Phosphosites in human A549 lung cancer cells: fed, HBSS-starved or rapamycin-treated [1-116 of 696]

A549 lung adenocarcinoma cells were kept in full medium (DMEM), starved for 1 h in HBSS, a salt solution with glucose but no amino acids or serum, or treated for 1 h with rapamycin. Rapamycin inhibits mTORC1, the nutrient-sensing kinase that blocks autophagy and drives protein synthesis. Comparing starvation with rapamycin helps separate mTORC1-dependent phosphorylation from other effects of starvation.

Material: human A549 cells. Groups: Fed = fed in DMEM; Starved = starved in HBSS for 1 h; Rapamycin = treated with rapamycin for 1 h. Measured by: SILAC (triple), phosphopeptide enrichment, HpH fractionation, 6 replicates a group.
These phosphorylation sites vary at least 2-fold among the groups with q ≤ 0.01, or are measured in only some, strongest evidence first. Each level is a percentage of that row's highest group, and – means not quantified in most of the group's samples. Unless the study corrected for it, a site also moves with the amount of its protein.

{"gene": "MAF1", "residue": "S75", "protein id": "Q9H063", "protein": "Repressor of RNA polymerase III transcription MAF1 homolog", "Fed": 100, "Starved": 23, "Rapamycin": 6}
{"gene": "RPS6KB1", "residue": "S427", "protein id": "P23443", "protein": "Ribosomal protein S6 kinase beta-1", "Fed": 100, "Starved": 12, "Rapamycin": 3}
{"gene": "HBS1L", "residue": "S127", "protein id": "Q9Y450", "protein": "HBS1-like protein", "Fed": 100, "Starved": 9, "Rapamycin": 15}
{"gene": "AKT1S1", "residue": "S202", "protein id": "Q96B36", "protein": "Proline-rich AKT1 substrate 1", "Fed": 16, "Starved": 100, "Rapamycin": 14}
{"gene": "GTF2F1", "residue": "S433", "protein id": "P35269", "protein": "General transcription factor IIF subunit 1", "Fed": 23, "Starved": 100, "Rapamycin": 61}
{"gene": "GEMIN5", "residue": "S757", "protein id": "Q8TEQ6", "protein": "Gem-associated protein 5", "Fed": 21, "Starved": 100, "Rapamycin": 18}
{"gene": "PDCD4", "residue": "S76", "protein id": "Q53EL6", "protein": "Programmed cell death protein 4", "Fed": 100, "Starved": 29, "Rapamycin": 24}
{"gene": "ZC3HC1", "residue": "S354", "protein id": "Q86WB0", "protein": "Zinc finger C3HC-type protein 1", "Fed": 29, "Starved": 100, "Rapamycin": 29}
{"gene": "FOXK1", "residue": "S257", "protein id": "P85037", "protein": "Forkhead box protein K1", "Fed": 100, "Starved": 20, "Rapamycin": 33}
{"gene": "GRB10", "residue": "S476", "protein id": "Q13322", "protein": "Growth factor receptor-bound protein 10", "Fed": 100, "Starved": 34, "Rapamycin": 19}
{"gene": "RRN3", "residue": "S44", "protein id": "Q9NYV6", "protein": "RNA polymerase I-specific transcription initiation factor RRN3", "Fed": 100, "Starved": 24, "Rapamycin": 23}
{"gene": "AHNAK2", "residue": "S1997", "protein id": "Q8IVF2", "protein": "Protein AHNAK2", "Fed": 21, "Starved": 100, "Rapamycin": 16}
{"gene": "AHNAK2", "residue": "S1172", "protein id": "Q8IVF2", "protein": "Protein AHNAK2", "Fed": 20, "Starved": 100, "Rapamycin": 15}
{"gene": "GIGYF2", "residue": "S201", "protein id": "Q6Y7W6", "protein": "GRB10-interacting GYF protein 2", "Fed": 19, "Starved": 100, "Rapamycin": 17}
{"gene": "CHD9", "residue": "S2075", "protein id": "Q3L8U1", "protein": "Chromodomain-helicase-DNA-binding protein 9", "Fed": 23, "Starved": 100, "Rapamycin": 81}
{"gene": "ULK1", "residue": "S450", "protein id": "O75385", "protein": "Serine/threonine-protein kinase ULK1", "Fed": 100, "Starved": 32, "Rapamycin": 64}
{"gene": "RPS6", "residue": "S235", "protein id": "P62753", "protein": "Small ribosomal subunit protein eS6", "Fed": 100, "Starved": 10, "Rapamycin": 8}
{"gene": "AHNAK2", "residue": "S842", "protein id": "Q8IVF2", "protein": "Protein AHNAK2", "Fed": 20, "Starved": 100, "Rapamycin": 17}
{"gene": "LUZP1", "residue": "S932", "protein id": "Q86V48", "protein": "Leucine zipper protein 1", "Fed": 21, "Starved": 100, "Rapamycin": 15}
{"gene": "HDGFL2", "residue": "S454", "protein id": "Q7Z4V5", "protein": "Hepatoma-derived growth factor-related protein 2", "Fed": 100, "Starved": 32, "Rapamycin": 24}
{"gene": "AKT1S1", "residue": "S203", "protein id": "Q96B36", "protein": "Proline-rich AKT1 substrate 1", "Fed": 20, "Starved": 100, "Rapamycin": 17}
{"gene": "PPP1R9B", "residue": "S100", "protein id": "Q96SB3", "protein": "Neurabin-2", "Fed": 26, "Starved": 100, "Rapamycin": 25}
{"gene": "PLEC", "residue": "T4030", "protein id": "Q15149", "protein": "Plectin", "Fed": 29, "Starved": 100, "Rapamycin": 24}
{"gene": "MRGBP", "residue": "S191", "protein id": "Q9NV56", "protein": "MRG/MORF4L-binding protein", "Fed": 26, "Starved": 100, "Rapamycin": 76}
{"gene": "PATL1", "residue": "S184", "protein id": "Q86TB9", "protein": "Protein PAT1 homolog 1", "Fed": 100, "Starved": 26, "Rapamycin": 44}
{"gene": "HBS1L", "residue": "S67", "protein id": "Q9Y450", "protein": "HBS1-like protein", "Fed": 100, "Starved": 15, "Rapamycin": 18}
{"gene": "GIGYF1", "residue": "S137", "protein id": "O75420", "protein": "GRB10-interacting GYF protein 1", "Fed": 16, "Starved": 100, "Rapamycin": 14}
{"gene": "PRR11", "residue": "T287", "protein id": "Q96HE9", "protein": "Proline-rich protein 11", "Fed": 100, "Starved": 28, "Rapamycin": 92}
{"gene": "ZBTB21", "residue": "T431", "protein id": "Q9ULJ3", "protein": "Zinc finger and BTB domain-containing protein 21", "Fed": 27, "Starved": 100, "Rapamycin": 80}
{"gene": "AFF4", "residue": "S836", "protein id": "Q9UHB7", "protein": "AF4/FMR2 family member 4", "Fed": 100, "Starved": 29, "Rapamycin": 26}
{"gene": "TRRAP", "residue": "S2077", "protein id": "Q9Y4A5", "protein": "Transformation/transcription domain-associated protein", "Fed": 25, "Starved": 100, "Rapamycin": 31}
{"gene": "SFSWAP", "residue": "S891", "protein id": "Q12872", "protein": "Splicing factor, suppressor of white-apricot homolog", "Fed": 100, "Starved": 19, "Rapamycin": 29}
{"gene": "SFSWAP", "residue": "S897", "protein id": "Q12872", "protein": "Splicing factor, suppressor of white-apricot homolog", "Fed": 100, "Starved": 21, "Rapamycin": 39}
{"gene": "AHNAK2", "residue": "S4151", "protein id": "Q8IVF2", "protein": "Protein AHNAK2", "Fed": 24, "Starved": 100, "Rapamycin": 18}
{"gene": "NELFE", "residue": "S51", "protein id": "P18615", "protein": "Negative elongation factor E", "Fed": 26, "Starved": 100, "Rapamycin": 26}
{"gene": "AHNAK2", "residue": "S4472", "protein id": "Q8IVF2", "protein": "Protein AHNAK2", "Fed": 29, "Starved": 100, "Rapamycin": 23}
{"gene": "UBASH3B", "residue": "S377", "protein id": "Q8TF42", "protein": "Ubiquitin-associated and SH3 domain-containing protein B", "Fed": 23, "Starved": 100, "Rapamycin": 24}
{"gene": "GIGYF1", "residue": "S157", "protein id": "O75420", "protein": "GRB10-interacting GYF protein 1", "Fed": 28, "Starved": 100, "Rapamycin": 22}
{"gene": "RPS6", "residue": "S236", "protein id": "P62753", "protein": "Small ribosomal subunit protein eS6", "Fed": 100, "Starved": 17, "Rapamycin": 10}
{"gene": "AHNAK2", "residue": "S447", "protein id": "Q8IVF2", "protein": "Protein AHNAK2", "Fed": 18, "Starved": 100, "Rapamycin": 14}
{"gene": "AHNAK2", "residue": "S3986", "protein id": "Q8IVF2", "protein": "Protein AHNAK2", "Fed": 25, "Starved": 100, "Rapamycin": 20}
{"gene": "MTDH", "residue": "S494", "protein id": "Q86UE4", "protein": "Protein LYRIC", "Fed": 100, "Starved": 37, "Rapamycin": 40}
{"gene": "MKI67", "residue": "S2299", "protein id": "P46013", "protein": "Proliferation marker protein Ki-67", "Fed": 100, "Starved": 28, "Rapamycin": 85}
{"gene": "TBC1D5", "residue": "S539", "protein id": "Q92609", "protein": "TBC1 domain family member 5", "Fed": 100, "Starved": 27, "Rapamycin": 40}
{"gene": "NELFE", "residue": "S115", "protein id": "P18615", "protein": "Negative elongation factor E", "Fed": 30, "Starved": 100, "Rapamycin": 33}
{"gene": "OBI1", "residue": "S526", "protein id": "Q5W0B1", "protein": "ORC ubiquitin ligase 1", "Fed": 100, "Starved": 39, "Rapamycin": 32}
{"gene": "AHNAK2", "residue": "S2336", "protein id": "Q8IVF2", "protein": "Protein AHNAK2", "Fed": 24, "Starved": 100, "Rapamycin": 18}
{"gene": "EP400", "residue": "S1728", "protein id": "Q96L91", "protein": "E1A-binding protein p400", "Fed": 27, "Starved": 100, "Rapamycin": 69}
{"gene": "DHCR7", "residue": "S14", "protein id": "Q9UBM7", "protein": "7-dehydrocholesterol reductase", "Fed": 25, "Starved": 100, "Rapamycin": 26}
{"gene": "ATRX", "residue": "S594", "protein id": "P46100", "protein": "Transcriptional regulator ATRX", "Fed": 35, "Starved": 91, "Rapamycin": 100}
{"gene": "PHF3", "residue": "S680", "protein id": "Q92576", "protein": "PHD finger protein 3", "Fed": 100, "Starved": 53, "Rapamycin": 23}
{"gene": "PCBP2", "residue": "S272", "protein id": "Q15366", "protein": "Poly(rC)-binding protein 2", "Fed": 100, "Starved": 36, "Rapamycin": 30}
{"gene": "AMPD2", "residue": "S46", "protein id": "Q01433", "protein": "AMP deaminase 2", "Fed": 27, "Starved": 100, "Rapamycin": 23}
{"gene": "TMEM230", "residue": "S24", "protein id": "Q96A57", "protein": "Transmembrane protein 230", "Fed": 34, "Starved": 100, "Rapamycin": 37}
{"gene": "NUFIP2", "residue": "T87", "protein id": "Q7Z417", "protein": "FMR1-interacting protein NUFIP2", "Fed": 100, "Starved": 33, "Rapamycin": 98}
{"gene": "TMEM109", "residue": "S239", "protein id": "Q9BVC6", "protein": "Voltage-gated monoatomic cation channel TMEM109", "Fed": 25, "Starved": 100, "Rapamycin": 25}
{"gene": "EIF4G1", "residue": "S1077", "protein id": "Q04637", "protein": "Eukaryotic translation initiation factor 4 gamma 1", "Fed": 27, "Starved": 100, "Rapamycin": 29}
{"gene": "ADAM9", "residue": "S817", "protein id": "Q13443", "protein": "Disintegrin and metalloproteinase domain-containing protein 9", "Fed": 72, "Starved": 33, "Rapamycin": 100}
{"gene": "ELK3", "residue": "S247", "protein id": "P41970", "protein": "ETS domain-containing protein Elk-3", "Fed": 100, "Starved": 30, "Rapamycin": 66}
{"gene": "LARP1", "residue": "T785", "protein id": "Q6PKG0", "protein": "La-related protein 1", "Fed": 100, "Starved": 32, "Rapamycin": 77}
{"gene": "CHAMP1", "residue": "S471", "protein id": "Q96JM3", "protein": "Chromosome alignment-maintaining phosphoprotein 1", "Fed": 36, "Starved": 85, "Rapamycin": 100}
{"gene": "AHNAK2", "residue": "S589", "protein id": "Q8IVF2", "protein": "Protein AHNAK2", "Fed": 30, "Starved": 100, "Rapamycin": 25}
{"gene": "ADAR", "residue": "S599", "protein id": "P55265", "protein": "Double-stranded RNA-specific adenosine deaminase", "Fed": 27, "Starved": 100, "Rapamycin": 69}
{"gene": "E2F7", "residue": "T61 and/or T68", "protein id": "Q96AV8", "protein": "Transcription factor E2F7", "Fed": 100, "Starved": 26, "Rapamycin": 83}
{"gene": "AHCTF1", "residue": "S2226", "protein id": "Q8WYP5", "protein": "Protein ELYS", "Fed": 99, "Starved": 38, "Rapamycin": 100}
{"gene": "CHAMP1", "residue": "S472", "protein id": "Q96JM3", "protein": "Chromosome alignment-maintaining phosphoprotein 1", "Fed": 37, "Starved": 85, "Rapamycin": 100}
{"gene": "NOLC1", "residue": "S508", "protein id": "Q14978", "protein": "Nucleolar and coiled-body phosphoprotein 1", "Fed": 95, "Starved": 37, "Rapamycin": 100}
{"gene": "MKI67", "residue": "S1207", "protein id": "P46013", "protein": "Proliferation marker protein Ki-67", "Fed": 100, "Starved": 29, "Rapamycin": 94}
{"gene": "ARHGEF11", "residue": "S545", "protein id": "O15085", "protein": "Rho guanine nucleotide exchange factor 11", "Fed": 19, "Starved": 100, "Rapamycin": 18}
{"gene": "ULK1", "residue": "T660", "protein id": "O75385", "protein": "Serine/threonine-protein kinase ULK1", "Fed": 100, "Starved": 32, "Rapamycin": 56}
{"gene": "NCAPD2", "residue": "T1339", "protein id": "Q15021", "protein": "Condensin complex subunit 1", "Fed": 95, "Starved": 42, "Rapamycin": 100}
{"gene": "DTL", "residue": "S425", "protein id": "Q9NZJ0", "protein": "Denticleless protein homolog", "Fed": 32, "Starved": 62, "Rapamycin": 100}
{"gene": "PTPN12", "residue": "S449", "protein id": "Q05209", "protein": "Tyrosine-protein phosphatase non-receptor type 12", "Fed": 26, "Starved": 100, "Rapamycin": 20}
{"gene": "DAP", "residue": "S3", "protein id": "P51397", "protein": "Death-associated protein 1", "Fed": 100, "Starved": 33, "Rapamycin": 73}
{"gene": "DNAJC1", "residue": "S381", "protein id": "Q96KC8", "protein": "DnaJ homolog subfamily C member 1", "Fed": 96, "Starved": 37, "Rapamycin": 100}
{"gene": "AHCTF1", "residue": "S2120", "protein id": "Q8WYP5", "protein": "Protein ELYS", "Fed": 99, "Starved": 35, "Rapamycin": 100}
{"gene": "DENND5A", "residue": "S193", "protein id": "Q6IQ26", "protein": "DENN domain-containing protein 5A", "Fed": 25, "Starved": 100, "Rapamycin": 29}
{"gene": "BPTF", "residue": "S1310", "protein id": "Q12830", "protein": "Nucleosome-remodeling factor subunit BPTF", "Fed": 37, "Starved": 100, "Rapamycin": 40}
{"gene": "UBAP2L", "residue": "S416", "protein id": "Q14157", "protein": "Ubiquitin-associated protein 2-like", "Fed": 97, "Starved": 41, "Rapamycin": 100}
{"gene": "TNKS1BP1", "residue": "S221", "protein id": "Q9C0C2", "protein": "182 kDa tankyrase-1-binding protein", "Fed": 27, "Starved": 100, "Rapamycin": 27}
{"gene": "UCK1", "residue": "S253", "protein id": "Q9HA47", "protein": "Uridine-cytidine kinase 1", "Fed": 32, "Starved": 100, "Rapamycin": 25}
{"gene": "BRD8", "residue": "S383", "protein id": "Q9H0E9", "protein": "Bromodomain-containing protein 8", "Fed": 29, "Starved": 84, "Rapamycin": 100}
{"gene": "MKI67", "residue": "T1801", "protein id": "P46013", "protein": "Proliferation marker protein Ki-67", "Fed": 98, "Starved": 34, "Rapamycin": 100}
{"gene": "EIF4G1", "residue": "S1209", "protein id": "Q04637", "protein": "Eukaryotic translation initiation factor 4 gamma 1", "Fed": 33, "Starved": 100, "Rapamycin": 74}
{"gene": "C2CD5", "residue": "S305", "protein id": "Q86YS7", "protein": "C2 domain-containing protein 5", "Fed": 32, "Starved": 100, "Rapamycin": 49}
{"gene": "LBH", "residue": "S63", "protein id": "Q53QV2", "protein": "Protein LBH", "Fed": 28, "Starved": 100, "Rapamycin": 26}
{"gene": "ARHGAP11A", "residue": "S675", "protein id": "Q6P4F7", "protein": "Rho GTPase-activating protein 11A", "Fed": 95, "Starved": 39, "Rapamycin": 100}
{"gene": "PCM1", "residue": "S93", "protein id": "Q15154", "protein": "Pericentriolar material 1 protein", "Fed": 31, "Starved": 100, "Rapamycin": 30}
{"gene": "LEMD3", "residue": "S27", "protein id": "Q9Y2U8", "protein": "Inner nuclear membrane protein Man1", "Fed": 100, "Starved": 37, "Rapamycin": 99}
{"gene": "GIGYF1", "residue": "S638", "protein id": "O75420", "protein": "GRB10-interacting GYF protein 1", "Fed": 22, "Starved": 100, "Rapamycin": 22}
{"gene": "RB1CC1", "residue": "S1370", "protein id": "Q8TDY2", "protein": "RB1-inducible coiled-coil protein 1", "Fed": 35, "Starved": 100, "Rapamycin": 64}
{"gene": "AHNAK2", "residue": "S466", "protein id": "Q8IVF2", "protein": "Protein AHNAK2", "Fed": 36, "Starved": 100, "Rapamycin": 29}
{"gene": "LARP1", "residue": "S766", "protein id": "Q6PKG0", "protein": "La-related protein 1", "Fed": 100, "Starved": 36, "Rapamycin": 74}
{"gene": "CCDC137", "residue": "S233", "protein id": "Q6PK04", "protein": "Coiled-coil domain-containing protein 137", "Fed": 93, "Starved": 38, "Rapamycin": 100}
{"gene": "MKI67", "residue": "T1923", "protein id": "P46013", "protein": "Proliferation marker protein Ki-67", "Fed": 96, "Starved": 36, "Rapamycin": 100}
{"gene": "LYAR", "residue": "S276", "protein id": "Q9NX58", "protein": "Cell growth-regulating nucleolar protein", "Fed": 100, "Starved": 55, "Rapamycin": 29}
{"gene": "RPS6", "residue": "S240", "protein id": "P62753", "protein": "Small ribosomal subunit protein eS6", "Fed": 100, "Starved": 15, "Rapamycin": 12}
{"gene": "MKI67", "residue": "S1937", "protein id": "P46013", "protein": "Proliferation marker protein Ki-67", "Fed": 100, "Starved": 33, "Rapamycin": 93}
{"gene": "AHCTF1", "residue": "S2222", "protein id": "Q8WYP5", "protein": "Protein ELYS", "Fed": 81, "Starved": 41, "Rapamycin": 100}
{"gene": "PTPRJ", "residue": "S1011", "protein id": "Q12913", "protein": "Receptor-type tyrosine-protein phosphatase eta", "Fed": 26, "Starved": 100, "Rapamycin": 27}
{"gene": "NEMP1", "residue": "S368", "protein id": "O14524", "protein": "Nuclear envelope integral membrane protein 1", "Fed": 92, "Starved": 41, "Rapamycin": 100}
{"gene": "PCIF1", "residue": "S144", "protein id": "Q9H4Z3", "protein": "mRNA (2'-O-methyladenosine-N(6)-)-methyltransferase", "Fed": 46, "Starved": 100, "Rapamycin": 39}
{"gene": "TPX2", "residue": "S125", "protein id": "Q9ULW0", "protein": "Targeting protein for Xklp2", "Fed": 100, "Starved": 37, "Rapamycin": 86}
{"gene": "APBA2", "residue": "S480", "protein id": "Q99767", "protein": "Amyloid-beta A4 precursor protein-binding family A member 2", "Fed": 100, "Starved": 36, "Rapamycin": 34}
{"gene": "EIF3A", "residue": "S882", "protein id": "Q14152", "protein": "Eukaryotic translation initiation factor 3 subunit A", "Fed": 100, "Starved": 46, "Rapamycin": 81}
{"gene": "PRP4K", "residue": "S578", "protein id": "Q13523", "protein": "Serine/threonine-protein kinase PRP4 homolog", "Fed": 100, "Starved": 39, "Rapamycin": 65}
{"gene": "KNSTRN", "residue": "S171", "protein id": "Q9Y448", "protein": "Small kinetochore-associated protein", "Fed": 34, "Starved": 100, "Rapamycin": 27}
{"gene": "AHNAK2", "residue": "S1181", "protein id": "Q8IVF2", "protein": "Protein AHNAK2", "Fed": 25, "Starved": 100, "Rapamycin": 31}
{"gene": "PRP4K", "residue": "S580", "protein id": "Q13523", "protein": "Serine/threonine-protein kinase PRP4 homolog", "Fed": 100, "Starved": 38, "Rapamycin": 65}
{"gene": "THRAP3", "residue": "S575", "protein id": "Q9Y2W1", "protein": "Thyroid hormone receptor-associated protein 3", "Fed": 34, "Starved": 100, "Rapamycin": 34}
{"gene": "SZT2", "residue": "S1642", "protein id": "Q5T011", "protein": "KICSTOR complex protein SZT2", "Fed": 100, "Starved": 32, "Rapamycin": 22}
{"gene": "NCAPG", "residue": "T931", "protein id": "Q9BPX3", "protein": "Condensin complex subunit 3", "Fed": 97, "Starved": 39, "Rapamycin": 100}
{"gene": "NCAPD2", "residue": "S585", "protein id": "Q15021", "protein": "Condensin complex subunit 1", "Fed": 97, "Starved": 39, "Rapamycin": 100}
{"gene": "CLMN", "residue": "S449", "protein id": "Q96JQ2", "protein": "Calmin", "Fed": 100, "Starved": 36, "Rapamycin": 97}
{"gene": "MDM2", "residue": "S166", "protein id": "Q00987", "protein": "E3 ubiquitin-protein ligase Mdm2", "Fed": 100, "Starved": 36, "Rapamycin": 33}
{"gene": "TRRAP", "residue": "S2051", "protein id": "Q9Y4A5", "protein": "Transformation/transcription domain-associated protein", "Fed": 28, "Starved": 100, "Rapamycin": 21}

Known mTORC1 targets, including RPS6KB1 S427, RPS6 S235, MAF1 S75, PDCD4 S76 and GRB10 S476, are highest in fed cells and lower after both starvation and rapamycin. Another set, including AKT1S1 S202 and S203, GIGYF1 and GIGYF2, AHNAK2 and LUZP1, rises only in starved cells and not with rapamycin, which points to signalling beyond mTORC1. HBSS also removes serum growth factors, so starvation is a broader stimulus than mTORC1 inhibition alone.